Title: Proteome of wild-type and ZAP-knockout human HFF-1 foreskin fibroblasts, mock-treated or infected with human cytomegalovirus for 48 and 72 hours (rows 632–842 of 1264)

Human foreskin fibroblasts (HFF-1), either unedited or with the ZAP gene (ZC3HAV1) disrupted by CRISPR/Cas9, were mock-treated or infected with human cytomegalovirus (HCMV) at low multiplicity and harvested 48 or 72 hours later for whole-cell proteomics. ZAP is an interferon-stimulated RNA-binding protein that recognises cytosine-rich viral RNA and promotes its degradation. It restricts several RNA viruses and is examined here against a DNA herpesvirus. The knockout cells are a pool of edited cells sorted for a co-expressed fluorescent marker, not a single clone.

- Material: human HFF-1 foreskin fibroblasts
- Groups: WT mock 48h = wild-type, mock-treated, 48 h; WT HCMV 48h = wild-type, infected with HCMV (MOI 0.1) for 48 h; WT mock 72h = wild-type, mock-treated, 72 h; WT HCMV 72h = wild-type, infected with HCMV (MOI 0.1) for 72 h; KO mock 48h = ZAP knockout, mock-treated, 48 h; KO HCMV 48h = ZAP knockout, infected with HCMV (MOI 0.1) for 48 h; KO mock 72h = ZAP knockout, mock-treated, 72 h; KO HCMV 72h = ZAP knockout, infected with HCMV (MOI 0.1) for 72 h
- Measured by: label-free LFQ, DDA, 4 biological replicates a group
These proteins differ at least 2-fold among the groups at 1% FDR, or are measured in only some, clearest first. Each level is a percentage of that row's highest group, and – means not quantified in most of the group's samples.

Gene name	Description	WT mock 48h	WT HCMV 48h	WT mock 72h	WT HCMV 72h	KO mock 48h	KO HCMV 48h	KO mock 72h	KO HCMV 72h
NOL11	Nucleolar protein 11	57	81	48	90	59	76	58	100
CTSL	Procathepsin L	41	67	60	100	58	85	67	87
CCDC124	Coiled-coil domain-containing protein 124	91	59	73	44	100	56	72	51
ZC3H14	Zinc finger CCCH domain-containing protein 14	72	100	70	96	63	84	48	73
SHCBP1	SHC SH2 domain-binding protein 1	35	100	–	100	–	70	–	69
CTIF	CBP80/20-dependent translation initiation factor	100	46	88	43	52	48	72	33
DHRS7	Dehydrogenase/reductase SDR family member 7	46	66	45	73	62	86	62	100
GPX8	Probable glutathione peroxidase 8	73	57	86	50	82	71	100	64
NFKB2	Nuclear factor NF-kappa-B p100 subunit	65	100	56	64	48	73	47	57
PCNA	Proliferating cell nuclear antigen	72	83	43	100	57	60	42	86
ACOT13	Acyl-coenzyme A thioesterase 13	36	58	44	52	49	55	64	100
MCM3	DNA replication licensing factor MCM3	81	82	62	100	71	81	47	82
CDK6	Cyclin-dependent kinase 6	83	44	100	31	–	–	71	–
GLIPR2	Golgi-associated plant pathogenesis-related protein 1	89	60	100	58	51	40	67	35
JMJD6	Bifunctional arginine demethylase and lysyl-hydroxylase JMJD6	27	40	38	100	–	–	–	–
FILIP1L	Filamin A-interacting protein 1-like	99	100	65	60	95	75	88	42
EPB41L3	Band 4.1-like protein 3	81	87	100	69	50	50	67	50
DNAJC16	DnaJ homolog subfamily C member 16	54	86	44	92	44	83	49	100
TIMM8A	Mitochondrial import inner membrane translocase subunit Tim8 A	41	53	29	69	77	91	79	100
GLT8D1	Glycosyltransferase 8 domain-containing protein 1	90	66	100	85	76	43	54	46
ARPC1B	Actin-related protein 2/3 complex subunit 1B	100	71	99	65	63	61	78	48
WDR33	pre-mRNA 3' end processing protein WDR33	54	88	65	100	54	68	45	78
CHMP2A	Charged multivesicular body protein 2a	82	42	76	48	100	40	–	51
UBXN6	UBX domain-containing protein 6	68	40	99	42	81	44	100	44
WDR43	WD repeat-containing protein 43	59	99	50	100	49	81	49	85
MYEF2	Myelin expression factor 2	36	64	46	89	56	76	82	100
MRPS2	Small ribosomal subunit protein uS2m	52	69	47	88	72	80	68	100
ZC3H7B	Zinc finger CCCH domain-containing protein 7B	100	73	88	53	92	62	96	45
MLLT11	Protein AF1q	31	100	–	94	41	76	–	93
ABCF3	ATP-binding cassette sub-family F member 3	71	52	71	41	100	79	85	60
KIF20A	Kinesin-like protein KIF20A	68	100	33	83	58	43	–	32
PPP3CB	Serine/threonine-protein phosphatase 2B catalytic subunit beta isoform	91	49	100	52	70	48	59	41
NOTCH2	Neurogenic locus notch homolog protein 2	100	71	96	55	68	49	72	40
RNF149	E3 ubiquitin-protein ligase RNF149	–	68	34	100	–	93	34	97
PCK2	Phosphoenolpyruvate carboxykinase [GTP], mitochondrial	95	93	97	94	49	71	54	100
GDAP2	Ganglioside-induced differentiation-associated protein 2	43	51	47	66	61	87	69	100
MSRB3	Methionine-R-sulfoxide reductase B3	97	58	100	64	47	38	54	36
NFATC4	Nuclear factor of activated T-cells, cytoplasmic 4	92	67	100	29	74	68	79	–
GCLC	Glutamate--cysteine ligase catalytic subunit	50	51	60	49	87	86	100	100
RHOA	Transforming protein RhoA	90	92	100	74	54	52	52	49
MRPS27	Small ribosomal subunit protein mS27	56	88	62	100	54	64	50	84
MICAL1	[F-actin]-monooxygenase MICAL1	100	59	98	51	93	58	80	47
DDX39A	ATP-dependent RNA helicase DDX39A	46	90	51	86	58	95	56	100
ABHD11	sn-1-specific diacylglycerol lipase ABHD11	44	63	52	66	75	83	69	100
UBFD1	Ubiquitin domain-containing protein UBFD1	85	62	88	42	93	70	100	57
PARVA	Alpha-parvin	74	49	81	46	99	68	100	47
SRM	Spermidine synthase	89	64	79	48	94	79	100	63
ATG3	Ubiquitin-like-conjugating enzyme ATG3	77	62	94	51	100	71	78	49
CDC42EP3	Cdc42 effector protein 3	100	40	90	37	58	34	76	37
CDC42BPA	Serine/threonine-protein kinase MRCK alpha	83	46	96	45	87	69	100	66
NUDT16	U8 snoRNA-decapping enzyme	64	36	69	45	97	77	100	69
CLN3	Battenin	–	61	34	100	–	47	62	86
ARHGAP18	Rho GTPase-activating protein 18	100	64	86	55	82	52	85	42
ZHX2	Zinc fingers and homeoboxes protein 2	–	36	38	35	–	–	100	–
CCDC80	Coiled-coil domain-containing protein 80	66	38	67	31	74	38	100	40
ARID5B	AT-rich interactive domain-containing protein 5B	83	36	100	37	–	–	70	–
PHLDB1	Pleckstrin homology-like domain family B member 1	93	72	100	64	97	59	91	45
LASP1	LIM and SH3 domain protein 1	80	45	100	47	95	55	88	49
ACADS	Short-chain specific acyl-CoA dehydrogenase, mitochondrial	45	60	61	87	51	86	64	100
APOE	Apolipoprotein E	–	36	–	100	–	37	–	74
METTL26	Methyltransferase-like 26	57	48	100	31	33	–	–	–
ATP6AP2	Renin receptor	50	88	44	100	61	73	61	76
LIMCH1	LIM and calponin homology domains-containing protein 1	100	39	92	42	98	–	99	50
PCYT2	Ethanolamine-phosphate cytidylyltransferase	84	59	100	60	79	57	85	48
ZC3H4	Zinc finger CCCH domain-containing protein 4	89	91	76	100	53	61	48	63
SMARCD2	SWI/SNF-related matrix-associated actin-dependent regulator of chromatin subfamily D member 2	77	100	77	99	58	58	48	72
STX18	Syntaxin-18	76	90	75	100	47	59	51	68
PTPRK	Receptor-type tyrosine-protein phosphatase kappa	60	44	68	46	82	62	100	55
MIX23	Protein MIX23	81	82	70	100	47	52	40	79
EML2	Echinoderm microtubule-associated protein-like 2	62	44	74	57	100	80	87	61
AAMDC	Mth938 domain-containing protein	100	62	87	44	68	53	63	39
SKIC2	Superkiller complex protein 2	79	48	76	47	76	67	100	58
PTGR3	Prostaglandin reductase 3	88	53	100	46	66	45	77	46
ADI1	Acireductone dioxygenase	98	58	100	59	94	54	96	47
EDEM3	ER degradation-enhancing alpha-mannosidase-like protein 3	53	70	45	85	80	97	87	100
PPP1R3D	Protein phosphatase 1 regulatory subunit 3D	58	44	62	39	100	73	95	52
HAGH	Hydroxyacylglutathione hydrolase, mitochondrial	49	74	52	80	71	84	68	100
PLIN2	Perilipin-2	56	80	39	53	61	100	42	60
TRAM2	Translocating chain-associated membrane protein 2	79	53	81	57	98	63	100	47
SPRY4	Protein sprouty homolog 4	50	61	29	100	47	53	29	63
TMCO1	Calcium load-activated calcium channel	53	87	48	75	69	82	53	100
UCHL1	Ubiquitin carboxyl-terminal hydrolase isozyme L1	77	56	79	49	100	86	97	74
PRAG1	Inactive tyrosine-protein kinase PRAG1	100	51	83	42	93	72	96	–
COL14A1	Collagen alpha-1(XIV) chain	60	22	100	–	–	–	–	–
GALNT5	Polypeptide N-acetylgalactosaminyltransferase 5	87	47	81	53	91	48	100	49
NT5C3A	Cytosolic 5'-nucleotidase 3A	47	100	45	67	50	96	44	79
SLC25A25	Mitochondrial adenyl nucleotide antiporter SLC25A25	–	–	38	80	52	72	45	100
CHMP3	Charged multivesicular body protein 3	57	42	65	32	82	71	100	67
STX3	Syntaxin-3	27	48	23	86	65	49	–	100
SLIT2	Slit homolog 2 protein	97	39	100	43	59	–	71	–
TGFBI	Transforming growth factor-beta-induced protein ig-h3	66	87	66	100	41	55	54	56
ATM	Serine-protein kinase ATM	79	55	100	82	78	48	91	58
FUCA2	Plasma alpha-L-fucosidase	40	67	62	81	69	78	100	95
PTPRS	Receptor-type tyrosine-protein phosphatase S	86	47	100	48	66	36	75	37
LGALS8	Galectin-8	35	100	29	60	40	93	48	84
FHIP2B	FHF complex subunit HOOK-interacting protein 2B	62	60	50	33	71	71	100	–
PNPLA6	Patatin-like phospholipase domain-containing protein 6	82	58	86	58	78	49	100	55
RFC2	Replication factor C subunit 2	63	89	51	100	56	82	41	80
MCM2	DNA replication licensing factor MCM2	88	84	68	100	68	75	49	85
NOSIP	Nitric oxide synthase-interacting protein	100	83	77	77	61	60	52	49
ARPIN	Arpin	56	36	51	33	100	97	87	–
HMGCL	Hydroxymethylglutaryl-CoA lyase, mitochondrial	46	64	59	74	54	76	73	100
ADNP	Activity-dependent neuroprotector homeobox protein	87	100	76	97	59	50	50	54
COMMD8	COMM domain-containing protein 8	38	27	38	44	100	50	57	55
NCOA5	Nuclear receptor coactivator 5	61	92	52	100	56	67	48	79
SASH1	SAM and SH3 domain-containing protein 1	92	57	100	56	76	60	76	41
MANF	Mesencephalic astrocyte-derived neurotrophic factor	47	68	51	87	59	69	52	100
MRPS6	Small ribosomal subunit protein bS6m	46	67	37	72	55	63	54	100
B3GAT3	Galactosylgalactosylxylosylprotein 3-beta-glucuronosyltransferase 3	53	100	42	87	43	68	40	79
GOLGA7	Golgin subfamily A member 7	47	50	38	45	52	45	100	95
CMAS	N-acylneuraminate cytidylyltransferase	55	100	59	81	48	75	54	97
MTX2	Metaxin-2	80	100	83	100	47	59	51	73
TMSB10	Thymosin beta-10	62	45	65	36	100	64	77	41
SDAD1	Protein SDA1 homolog	77	100	41	50	47	89	63	85
PPP2R5D	Serine/threonine-protein phosphatase 2A 56 kDa regulatory subunit delta isoform	100	63	86	57	81	60	76	50
LIPA	Lysosomal acid lipase/cholesteryl ester hydrolase	75	48	100	49	57	34	72	35
KCTD12	BTB/POZ domain-containing protein KCTD12	60	50	100	49	42	46	56	44
WAC	WW domain-containing adapter protein with coiled-coil	76	98	53	100	59	73	43	62
HMGCS1	Hydroxymethylglutaryl-CoA synthase, cytoplasmic	44	88	53	100	–	47	49	58
STXBP5	Syntaxin-binding protein 5	89	53	69	46	84	72	100	74
MRM1	rRNA methyltransferase 1, mitochondrial	56	81	62	100	51	53	35	78
CBS	Cystathionine beta-synthase	81	53	100	42	52	50	53	47
HMGA2	High mobility group protein HMGI-C	67	42	61	41	100	75	92	70
RTN3	Reticulon-3	47	62	47	77	55	90	67	100
CYBA	Cytochrome b-245 light chain	40	61	36	90	65	76	70	100
UBAC2	Ubiquitin-associated domain-containing protein 2	44	81	47	96	53	100	57	64
AK5	Adenylate kinase isoenzyme 5	69	33	54	33	74	38	100	33
TEAD1/TEAD4	Transcriptional enhancer factor TEF-1	98	47	100	42	49	31	44	31
HDAC2	Histone deacetylase 2	77	90	72	100	58	64	48	83
CCPG1	Cell cycle progression protein 1	42	86	38	100	–	88	63	86
LRP10	Low-density lipoprotein receptor-related protein 10	44	100	54	91	68	91	65	77
SLC16A1	Monocarboxylate transporter 1	98	100	86	77	56	49	55	52
ELOVL1	Very long chain fatty acid elongase 1	56	96	47	100	49	75	45	76
CTR9	RNA polymerase-associated protein CTR9 homolog	93	99	58	100	52	43	44	66
PPP1R10	Serine/threonine-protein phosphatase 1 regulatory subunit 10	65	79	65	100	62	84	42	83
OS9	Protein OS-9	49	66	45	100	42	69	56	95
SLC67A1	Solute carrier family 67 member A1	–	–	58	34	82	89	100	97
DDX47	Probable ATP-dependent RNA helicase DDX47	72	100	45	99	60	96	69	99
LPXN	Leupaxin	59	35	40	40	71	65	100	57
FGF2	Fibroblast growth factor 2	41	83	43	64	54	100	51	75
APEH	Acylamino-acid-releasing enzyme	88	62	100	51	63	50	68	54
MRI1	Methylthioribose-1-phosphate isomerase	90	53	100	63	91	67	85	50
PACS1	Phosphofurin acidic cluster sorting protein 1	90	54	91	49	100	60	95	49
LMF2	Lipase maturation factor 2	51	81	47	87	55	86	78	100
ATG9A	Autophagy-related protein 9A	48	77	44	100	56	83	54	87
DMAC1	Distal membrane-arm assembly complex protein 1	–	100	35	73	49	43	–	63
SELENOK	Selenoprotein K	62	97	35	100	66	–	–	86
CAPN1	Calpain-1 catalytic subunit	68	50	77	60	81	68	100	67
RFC1	Replication factor C subunit 1	58	100	44	91	65	86	56	89
POLR1A	DNA-directed RNA polymerase I subunit RPA1	72	87	64	100	48	68	58	90
QKI	KH domain-containing RNA-binding protein QKI	100	80	96	64	91	58	83	49
PHF6	PHD finger protein 6	64	96	62	100	35	45	36	51
RAB9A	Ras-related protein Rab-9A	52	100	72	90	43	57	42	63
ABCB7	Iron-sulfur clusters transporter ABCB7, mitochondrial	55	86	63	100	52	64	41	83
BRI3BP	BRI3-binding protein	64	99	66	100	66	77	44	64
SSBP1	Single-stranded DNA-binding protein, mitochondrial	59	74	50	100	50	64	54	89
CYCS	Cytochrome c	38	55	45	75	50	80	50	100
UTP4	U3 small nucleolar RNA-associated protein 4 homolog	40	62	52	87	66	80	59	100
FBXW11	F-box/WD repeat-containing protein 11	36	60	54	66	59	74	41	100
SLC20A1	Sodium-dependent phosphate transporter 1	42	100	–	78	53	87	–	95
ACSF2	Medium-chain acyl-CoA ligase ACSF2, mitochondrial	38	66	74	99	46	65	92	100
BNIP3L	BCL2/adenovirus E1B 19 kDa protein-interacting protein 3-like	76	47	100	58	76	–	71	39
CRNKL1	Crooked neck-like protein 1	65	93	63	100	57	79	46	71
SCAMP2	Secretory carrier-associated membrane protein 2	67	99	75	100	46	69	50	65
CHD2	Chromodomain-helicase-DNA-binding protein 2	43	67	39	92	57	86	58	100
MAP7D3	MAP7 domain-containing protein 3	100	88	84	76	53	34	55	46
UBP1	Upstream-binding protein 1	43	–	88	31	–	70	100	–
ATL2	Atlastin-2	59	81	47	100	50	80	75	89
RFC5	Replication factor C subunit 5	66	100	49	94	51	78	43	76
CCDC25	Coiled-coil domain-containing protein 25	86	60	100	54	66	58	93	49
LRRC8A	Volume-regulated anion channel subunit LRRC8A	60	85	45	78	59	91	65	100
OBSL1	Obscurin-like protein 1	50	39	53	32	86	42	100	42
F13A1	Coagulation factor XIII A chain	33	79	30	43	77	100	43	88
VPS13C	Intermembrane lipid transfer protein VPS13C	79	61	100	80	68	49	84	52
CRYAB	Alpha-crystallin B chain	100	73	89	56	68	59	72	46
TIMM50	Mitochondrial import inner membrane translocase subunit TIM50	60	83	66	100	56	64	49	71
CCDC134	Coiled-coil domain-containing protein 134	57	81	45	100	51	78	45	87
CIAPIN1	Anamorsin	60	100	51	72	48	56	44	56
SMAD3	Mothers against decapentaplegic homolog 3	84	39	100	46	71	36	58	32
ECM1	Extracellular matrix protein 1	56	83	48	100	78	91	73	92
SARNP	SAP domain-containing ribonucleoprotein	81	100	79	77	64	59	46	48
SYNGR2	Synaptogyrin-2	41	55	–	70	60	80	56	100
FHOD1	FH1/FH2 domain-containing protein 1	73	45	87	41	100	57	74	71
TRIM16/TRIM16L	Tripartite motif-containing protein 16	100	50	94	43	59	40	76	–
LAMA4	Laminin subunit alpha-4	71	84	100	99	47	51	89	46
ATP5ME	ATP synthase F(0) complex subunit e, mitochondrial	45	60	52	65	82	80	72	100
GSTT1	Glutathione S-transferase theta-1	70	45	100	44	76	48	80	62
STMN1	Stathmin	96	57	79	45	100	60	65	46
RPA3	Replication protein A 14 kDa subunit	66	92	50	100	58	80	50	80
SLC16A2	Monocarboxylate transporter 8	73	47	72	34	100	57	97	49
SPARC	SPARC	65	33	81	42	87	31	100	34
TBC1D4	TBC1 domain family member 4	63	41	72	58	78	55	100	56
ZNF512	Zinc finger protein 512	68	58	100	61	49	35	63	44
MCM5	DNA replication licensing factor MCM5	83	87	69	100	69	72	48	78
ALAD	Delta-aminolevulinic acid dehydratase	91	69	100	43	78	68	93	53
MGST3	Glutathione S-transferase 3, mitochondrial	34	44	48	66	68	66	72	100
CD99L2	CD99 antigen-like protein 2	74	46	100	50	71	–	32	–
ALDOC	Fructose-bisphosphate aldolase C	100	72	84	49	51	50	50	46
NOP9	Nucleolar protein 9	60	84	49	100	59	85	49	93
LLGL1	Lethal(2) giant larvae protein homolog 1	95	70	100	66	88	51	85	48
WNK1	Serine/threonine-protein kinase WNK1	100	64	76	44	86	48	71	42
FLYWCH2	FLYWCH family member 2	100	75	75	55	62	43	52	48
EPHA4	Ephrin type-A receptor 4	100	–	94	42	69	–	84	40
ARPC1A	Actin-related protein 2/3 complex subunit 1A	96	68	100	61	76	61	72	49
FASTKD2	FAST kinase domain-containing protein 2, mitochondrial	74	100	65	98	80	88	46	97
CHD3	Chromodomain-helicase-DNA-binding protein 3	90	44	100	38	51	–	55	–
EMILIN2	EMILIN-2	41	73	39	68	49	63	50	100
LETMD1	LETM1 domain-containing protein 1	41	74	36	75	56	76	63	100
UTP6	U3 small nucleolar RNA-associated protein 6 homolog	59	73	44	71	61	95	61	100
ARHGEF17	Rho guanine nucleotide exchange factor 17	81	61	75	47	100	70	86	56
CDIPT	CDP-diacylglycerol--inositol 3-phosphatidyltransferase	46	40	82	50	88	92	100	86